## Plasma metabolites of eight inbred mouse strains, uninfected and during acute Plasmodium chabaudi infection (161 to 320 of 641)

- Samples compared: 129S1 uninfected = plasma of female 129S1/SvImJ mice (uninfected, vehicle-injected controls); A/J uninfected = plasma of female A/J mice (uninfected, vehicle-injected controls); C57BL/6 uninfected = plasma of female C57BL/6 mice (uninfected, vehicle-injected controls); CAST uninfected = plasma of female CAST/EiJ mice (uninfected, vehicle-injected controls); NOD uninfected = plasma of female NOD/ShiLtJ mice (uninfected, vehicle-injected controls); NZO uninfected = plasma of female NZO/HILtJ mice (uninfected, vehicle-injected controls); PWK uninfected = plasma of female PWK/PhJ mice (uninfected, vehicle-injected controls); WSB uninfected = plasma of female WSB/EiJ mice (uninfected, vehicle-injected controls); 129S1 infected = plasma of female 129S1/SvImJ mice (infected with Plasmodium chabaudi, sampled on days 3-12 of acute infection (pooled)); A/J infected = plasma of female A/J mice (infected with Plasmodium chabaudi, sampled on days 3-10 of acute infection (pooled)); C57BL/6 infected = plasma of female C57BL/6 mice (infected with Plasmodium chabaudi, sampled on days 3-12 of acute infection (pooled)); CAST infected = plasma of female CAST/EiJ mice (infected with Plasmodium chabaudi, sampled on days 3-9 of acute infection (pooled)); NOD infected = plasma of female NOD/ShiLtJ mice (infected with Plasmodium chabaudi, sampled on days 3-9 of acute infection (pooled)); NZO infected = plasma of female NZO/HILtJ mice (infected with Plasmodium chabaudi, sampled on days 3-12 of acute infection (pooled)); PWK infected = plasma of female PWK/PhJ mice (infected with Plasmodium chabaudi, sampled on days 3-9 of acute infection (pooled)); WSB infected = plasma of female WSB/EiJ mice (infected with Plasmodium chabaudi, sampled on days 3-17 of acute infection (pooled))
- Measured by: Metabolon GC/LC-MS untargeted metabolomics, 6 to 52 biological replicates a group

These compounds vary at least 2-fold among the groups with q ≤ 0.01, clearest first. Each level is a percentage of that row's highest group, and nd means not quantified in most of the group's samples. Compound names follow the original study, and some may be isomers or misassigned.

Compound,129S1 uninfected,A/J uninfected,C57BL/6 uninfected,CAST uninfected,NOD uninfected,NZO uninfected,PWK uninfected,WSB uninfected,129S1 infected,A/J infected,C57BL/6 infected,CAST infected,NOD infected,NZO infected,PWK infected,WSB infected
FA 11:1,43,67,54,26,81,63,15,85,51,48,25,52,81,58,16,100
PC 14:0/16:0,36,29,46,24,21,77,15,23,41,38,71,25,30,100,21,28
SM 43:1;O2 (tentative),100,31,22,15,21,46,20,40,69,24,18,16,23,33,26,38
Taurocholenate sulfate (tentative),18,16,15,16,15,16,16,92,16,16,16,17,16,15,17,100
Pyrraline,33,16,19,28,16,100,41,16,16,16,17,17,17,91,18,16
N6-Acetyllysine,41,64,38,45,28,16,25,63,40,40,31,50,35,18,58,100
Cer 18:1;O2/24:2 (tentative),35,33,26,28,42,69,28,16,56,54,80,29,53,100,39,20
Imidazolepropionic acid,7,19,94,56,78,91,18,56,25,12,100,21,33,52,24,86
gamma-Glutamyltryptophan,71,56,66,20,73,69,16,48,71,86,66,22,86,100,24,68
Chenodeoxycholic acid,8,8,10,8,8,8,8,8,8,8,100,8,8,8,9,8
1-Methylinosine,52,90,73,44,78,100,47,15,28,11,9,8,9,24,10,22
SM 32:2;O2 (tentative),76,42,25,16,24,100,31,40,54,42,27,17,31,75,37,46
SM 39:2;O2 (tentative),100,34,16,16,24,71,22,87,54,27,18,16,26,54,28,72
gamma-Glutamyllysine,38,38,68,39,95,70,40,16,64,80,86,47,100,95,51,22
"5,6-Dihydrouridine",76,20,19,17,58,60,23,59,100,24,24,23,69,67,38,71
CAR 18:1;OH,20,33,16,11,22,50,51,38,25,52,27,40,29,48,100,37
CAR 3:0;DC,39,63,23,17,58,66,67,28,37,72,35,21,50,52,100,28
1-Methylhistidine,21,40,25,12,36,21,14,25,44,100,51,26,58,43,46,26
Isocitric lactone,30,40,27,45,20,15,52,58,27,41,21,50,28,12,100,68
2'-Deoxyuridine,22,17,29,25,24,23,76,22,38,27,46,34,32,43,100,32
SM 18:1;O2/23:0 (tentative),93,60,32,17,42,100,50,52,54,39,31,24,44,71,69,52
PI 16:0/18:2,76,37,38,41,57,100,17,45,72,49,42,28,62,77,20,42
PC P-16:0/18:1 (tentative),100,58,52,17,58,87,51,74,61,46,46,17,41,54,60,56
Citric acid,39,27,55,28,45,73,38,17,55,56,69,43,57,100,54,28
Trigonelline,60,60,39,100,25,57,66,17,65,14,29,79,26,53,60,26
3-Hydroxyisobutyric acid,10,7,29,43,43,28,43,3,28,11,26,85,39,27,100,74
DG 16:0_18:1 (tentative),27,36,17,43,33,68,43,31,48,52,51,39,53,100,63,46
PE 16:0/16:0 (tentative),41,37,18,40,23,100,53,54,36,25,26,24,23,64,45,37
N-Acetyl-2-aminooctanoic acid (tentative),18,65,58,95,36,71,73,91,19,55,63,88,36,79,70,100
Homocitrulline,28,25,33,40,28,18,43,23,34,45,37,64,42,22,100,25
3-Hydroxy-3-methylglutaric acid,34,55,46,82,49,26,30,100,45,51,37,69,43,18,43,83
Uracil,34,67,36,18,50,49,38,18,84,89,92,41,69,100,52,24
Campesterol,41,41,39,18,35,100,52,46,37,40,45,18,40,83,87,49
gamma-Glutamylleucine,43,47,61,31,95,72,29,18,53,62,59,32,100,80,33,27
Genistein,83,10,51,54,100,89,46,8,38,8,20,12,64,72,31,8
CAR 6:0;DC,43,46,58,20,57,62,32,20,82,50,100,22,49,65,36,18
Tetradecadienedioic acid (tentative),24,71,23,8,41,61,10,67,22,100,35,22,39,39,32,70
Indolelactic acid,37,80,69,36,62,99,14,35,32,84,58,55,100,86,20,35
4-Methylcatechol sulfate,37,32,100,59,53,99,53,18,34,18,94,27,64,79,71,24
Catechol sulfate,29,13,100,51,38,69,17,10,31,6,50,31,33,55,19,15
CAR 12:1,40,54,32,18,58,59,79,38,54,90,58,36,75,73,100,38
N-Acetylaspartylglutamic acid,52,81,60,73,38,19,18,65,79,100,57,76,31,39,35,74
SM 37:1;O2 (tentative),100,37,18,27,37,46,25,80,65,37,26,31,36,41,37,71
Nicotinamide N-oxide,45,100,39,15,82,60,28,35,39,21,17,6,40,34,20,29
PC 16:1/18:3 (tentative),74,70,63,18,38,95,26,42,75,85,76,27,59,100,45,43
Sarcosine,44,27,47,100,48,23,22,23,34,21,41,94,43,18,27,29
12-HEPE,44,100,39,33,51,73,13,46,38,84,34,30,45,80,16,51
DG 16:1_18:2 or DG 16:0_18:3 (tentative),43,56,18,22,40,54,21,37,70,78,47,20,66,100,28,41
DG 18:0/20:4 (tentative),37,35,19,58,24,49,72,36,45,47,44,52,55,64,100,42
DG 18:2_22:6 (tentative),29,57,22,74,47,21,19,21,37,88,49,92,100,51,47,23
PE 16:0/22:6 (tentative),62,49,19,28,27,68,59,49,73,81,54,27,51,100,73,40
SM 18:0;O2/16:0 (tentative),50,28,24,19,39,50,52,33,51,37,38,25,40,40,100,36
PI 18:1/20:4 (tentative),83,63,60,19,53,91,42,39,100,63,62,21,69,71,43,39
Cer 18:2;O2/22:0 (tentative),37,59,34,45,27,100,54,44,25,27,33,27,16,87,35,51
Trimethylamine N-oxide,59,50,100,18,67,68,32,43,72,52,75,17,55,52,57,51
4-Hydroxycinnamic acid,30,11,61,100,28,74,31,5,39,8,38,36,39,56,19,11
Indoleacetylglycine,24,27,54,48,35,100,33,16,23,18,26,43,30,59,53,21
Dimethylglycine,36,39,47,76,58,33,41,20,50,47,59,100,65,41,62,28
2-Oxoarginine (tentative),28,28,35,100,42,50,21,20,28,20,25,69,29,26,24,25
N-Acetylcitrulline,33,35,33,82,48,96,41,20,29,29,20,100,56,52,50,24
DG 16:1_20:4 (tentative),68,78,34,22,58,72,16,63,97,95,63,17,85,100,21,78
N-delta-Acetylornithine,20,44,76,53,88,48,27,21,32,48,77,51,100,46,32,29
Anserine,25,100,44,30,31,28,56,35,27,94,47,29,23,20,47,39
"N6,N6,N6-Trimethyllysine",34,49,51,36,55,61,57,21,48,64,68,56,55,68,100,24
PC 14:0/20:4 (tentative),47,73,60,21,37,100,39,26,50,64,49,26,46,89,36,30
SM 18:0;O2/22:0 (tentative),48,32,26,21,40,100,51,43,46,31,32,23,41,46,98,45
4-Hydroxycinnamic acid sulfate,38,20,27,100,32,77,18,16,30,11,22,43,33,60,7,26
DG 16:0_20:4 (tentative),31,40,20,69,24,31,47,33,44,85,61,89,86,70,100,42
CAR 5:0;DC,95,46,72,34,75,97,35,35,100,27,83,21,83,92,43,32
SM 39:1;O2 (tentative),100,48,28,44,35,72,41,97,53,30,22,34,33,44,42,93
PE 18:2/18:2 (tentative),96,31,55,99,46,80,74,100,69,22,71,73,80,63,75,82
CAR 24:1 (tentative),39,23,23,25,22,49,49,22,39,35,39,37,36,70,100,25
"12,13-DiHOME",28,26,29,67,65,26,39,100,22,30,39,87,69,27,39,89
Thymidine,23,22,29,24,24,26,77,26,34,23,37,29,34,41,100,35
Fumaric acid,37,74,46,71,31,37,68,97,25,47,22,46,31,22,67,100
S-Methylcysteine,30,95,36,21,48,30,36,35,45,100,85,18,53,47,60,39
3-Hydroxysebacic acid,38,58,23,25,44,42,15,17,38,100,46,30,36,47,28,14
LPC P-16:0 (tentative),61,49,38,23,48,100,32,40,54,51,39,22,38,80,40,41
DG 18:1_18:2,31,43,22,46,44,49,34,28,52,54,45,37,58,100,53,32
Dimethyl sulfone,100,46,62,33,81,42,46,15,91,28,61,30,61,43,71,15
Pseudouridine,87,33,29,23,70,73,33,64,100,39,37,32,72,89,44,75
6-Oxopiperidine-2-carboxylic acid,23,100,55,73,74,81,62,23,24,76,67,51,76,69,77,24
DG 16:0_18:3 (tentative),31,32,13,73,40,71,25,37,45,32,37,49,57,100,44,44
SM 36:0;O2 (tentative),63,25,19,16,37,50,28,40,66,50,50,20,48,49,100,37
MG 20:2,43,48,15,58,59,29,10,21,70,67,45,100,98,55,49,27
Cer 18:0;O2/16:0,34,20,42,55,40,100,53,28,45,31,61,25,52,76,98,30
gamma-Glutamylcitrulline (tentative),46,37,45,31,74,100,35,23,56,40,56,23,80,96,29,29
Cholest-4-en-3-one,100,71,53,27,90,70,32,83,65,71,55,23,86,58,33,89
Taurodeoxycholic acid,16,67,41,26,54,9,16,10,32,61,50,28,100,26,33,22
Phenylacetic acid,44,36,54,16,43,11,18,100,49,50,97,40,63,27,34,89
Ferulic acid 4-sulfate,39,28,40,76,66,100,24,6,26,5,27,22,53,63,18,12
Genistein glucuronide (tentative),65,30,47,100,53,93,98,6,47,5,20,38,55,86,39,18
CAR 8:0,43,78,45,23,87,62,38,27,66,100,68,41,87,82,24,24
Nicotinic acid riboside,14,8,26,100,25,17,11,10,9,2,4,14,11,5,3,11
Maleic acid,12,13,13,13,13,50,13,12,43,100,56,13,35,54,15,13
Indole-3-carboxaldehyde,68,86,100,26,82,57,23,28,60,89,76,36,96,54,33,36
2-Aminophenol sulfate,56,19,96,100,71,85,24,19,48,7,57,46,55,88,33,25
Orotic acid,21,20,36,66,21,17,21,18,39,42,47,100,35,38,55,32
2-Isopropylmalic acid,31,7,69,80,60,37,23,88,75,8,26,45,55,46,15,100
3-Methoxytyrosine,32,39,43,93,28,37,48,25,35,27,34,100,23,36,69,36
"9,10-DiHOME",34,32,31,55,67,23,37,100,25,39,47,93,67,27,33,83
PC 18:0/18:1,44,44,39,24,42,100,42,50,48,49,51,25,50,85,54,55
Oleoyl ethanolamide,70,54,64,24,55,100,45,76,66,61,71,41,61,92,44,83
Mannonic acid (tentative),10,10,10,10,10,89,13,10,11,11,35,10,10,100,11,10
PE 18:0/22:6 (tentative),50,51,18,50,31,47,61,59,57,91,54,46,60,89,100,50
Hydroquinone sulfate,42,11,72,45,50,100,14,16,34,11,43,12,36,88,68,19
Cer 17:1;O2/16:0 (tentative),67,48,24,78,41,100,68,73,58,30,27,62,36,76,71,68
Ergothioneine,34,95,32,100,66,47,86,100,32,72,24,88,53,38,96,75
gamma-Glutamylvaline,42,53,46,24,97,61,28,27,47,60,49,29,100,59,37,36
SM 18:1;O2/16:0;O (tentative),92,74,52,24,62,100,37,49,53,59,48,25,46,61,47,50
N-Acetylmethionine,34,34,61,44,32,62,91,15,40,39,39,37,38,64,100,22
5-Methylcytidine,53,100,69,8,77,69,55,34,85,96,50,27,74,71,66,31
Picolinic acid,46,32,48,80,56,50,52,24,54,61,58,100,66,45,64,30
Cer 18:1;O2/16:0,34,46,25,40,35,67,64,27,46,48,58,32,49,69,100,33
2-Hydroxyadipic acid,31,100,94,32,74,53,18,21,23,81,81,29,57,31,56,24
1-Methylhistamine,27,95,38,42,100,35,42,25,27,54,38,34,56,25,55,29
gamma-Glutamylphenylalanine,47,48,69,50,65,68,31,25,67,93,84,70,89,100,54,39
N-Acetylisoleucine,39,54,56,59,60,100,86,25,38,51,37,59,61,67,100,33
LPC 18:1,43,60,54,25,51,100,54,47,53,47,52,25,51,73,60,53
2-Aminooctanoic acid,25,77,44,64,44,33,50,98,25,60,48,61,41,32,46,100
Cer 18:1;O2/18:0 (tentative),39,34,25,29,38,75,42,38,52,53,81,25,52,100,77,43
FA 12:1,38,5,6,22,6,5,54,92,6,64,13,76,13,6,100,76
2-Hydroxyphenylacetic acid,50,55,100,26,38,37,22,32,33,37,69,27,45,24,29,36
3-Hydroxydodecanoic acid,26,53,18,18,32,34,76,100,21,68,30,42,28,32,78,80
DG 16:0_18:2 (tentative),37,46,20,62,47,52,32,41,61,57,59,63,76,100,52,42
2-Methylbutyrylglycine,30,49,38,27,57,46,7,34,46,100,49,57,75,54,22,37
Guanosine,11,16,28,10,18,34,22,10,38,47,100,12,53,81,41,11
FA 24:6,56,98,52,59,85,57,59,23,65,100,57,72,84,60,72,33
16-Hydroxypalmitic acid,39,42,35,36,53,51,33,97,25,41,46,51,60,47,34,100
6-Hydroxyindole sulfate,34,20,73,21,23,45,46,35,34,22,58,26,40,39,100,50
PC P-16:0/20:4 (tentative),100,70,67,29,75,97,58,44,70,71,45,25,60,69,53,39
SM 38:0;O2 (tentative),100,19,19,19,42,95,23,58,91,22,26,20,34,49,93,42
FA 14:1,44,45,20,15,35,34,34,100,29,60,29,36,42,34,45,89
DG 18:2_18:2 (tentative),50,37,29,77,69,56,23,39,81,67,64,71,84,100,48,42
SM 34:1;O2,65,41,36,26,39,54,77,45,60,57,56,36,44,55,100,47
gamma-Glutamylthreonine,46,52,55,39,81,45,26,35,70,77,71,34,100,59,37,38
Methionine sulfoxide,49,48,85,96,91,74,47,26,73,56,79,55,100,89,48,32
S-Adenosylhomocysteine,61,25,25,57,43,100,11,15,20,8,11,25,21,23,9,16
Azelaic acid,35,41,41,100,41,51,42,18,41,30,38,66,35,47,27,22
Xanthosine,53,100,15,36,41,44,31,33,31,8,7,9,18,16,8,37
PE P-18:0/18:2 (tentative),71,45,60,32,49,100,34,78,55,31,41,26,50,52,33,74
3-Hydroxytetradecanoic acid,37,59,26,28,36,48,93,100,29,66,37,56,33,41,89,91
PE 18:0/20:4,54,61,26,44,37,78,62,52,60,68,54,50,61,100,100,48
gamma-Glutamylisoleucine (tentative),48,62,48,26,87,75,31,32,56,67,49,31,100,69,38,41
N-Methylpipecolic acid,37,18,80,18,20,21,62,18,19,19,100,51,24,42,22,18
SM 34:2;O2 (tentative),62,45,34,26,35,76,66,51,56,53,45,33,36,66,100,54
3-Hydroxyadipic acid (tentative),39,100,27,38,21,13,17,70,28,78,26,33,26,11,37,48
Ornithine,40,46,54,54,81,57,41,27,61,95,95,65,100,77,62,29
SM 41:2;O2 (tentative),75,42,31,38,33,100,36,53,46,33,27,34,29,50,38,51
4-Guanidinobutanoic acid,30,27,41,85,58,88,33,9,35,14,32,52,56,100,22,16
Malic acid,32,51,55,37,52,96,50,27,35,67,52,31,51,100,42,39
5-Hydroxyhexanoic acid,37,46,29,46,38,36,42,70,32,56,38,100,36,27,64,70
Isovalerylglycine,94,34,49,47,63,66,24,22,100,51,43,87,82,54,55,27
FA 19:0,100,46,36,45,58,30,36,84,73,44,42,70,45,27,42,82
Pyroglutamine (tentative),31,14,36,33,31,67,28,14,47,23,34,32,6,100,31,20
PC 16:0/18:1,56,54,43,27,49,100,49,54,60,63,67,32,57,93,62,57
N-Monomethylarginine,30,38,57,100,63,56,44,27,49,43,60,66,81,74,62,40
DG 18:2_18:3 (tentative),28,25,22,100,45,26,17,27,44,37,31,62,58,59,28,28
SM 18:2;O2/23:1 (tentative),100,45,30,27,46,89,32,46,86,43,37,36,50,74,48,50
DG 18:2_20:4 (tentative),39,43,28,71,57,27,35,31,71,84,73,78,100,60,65,36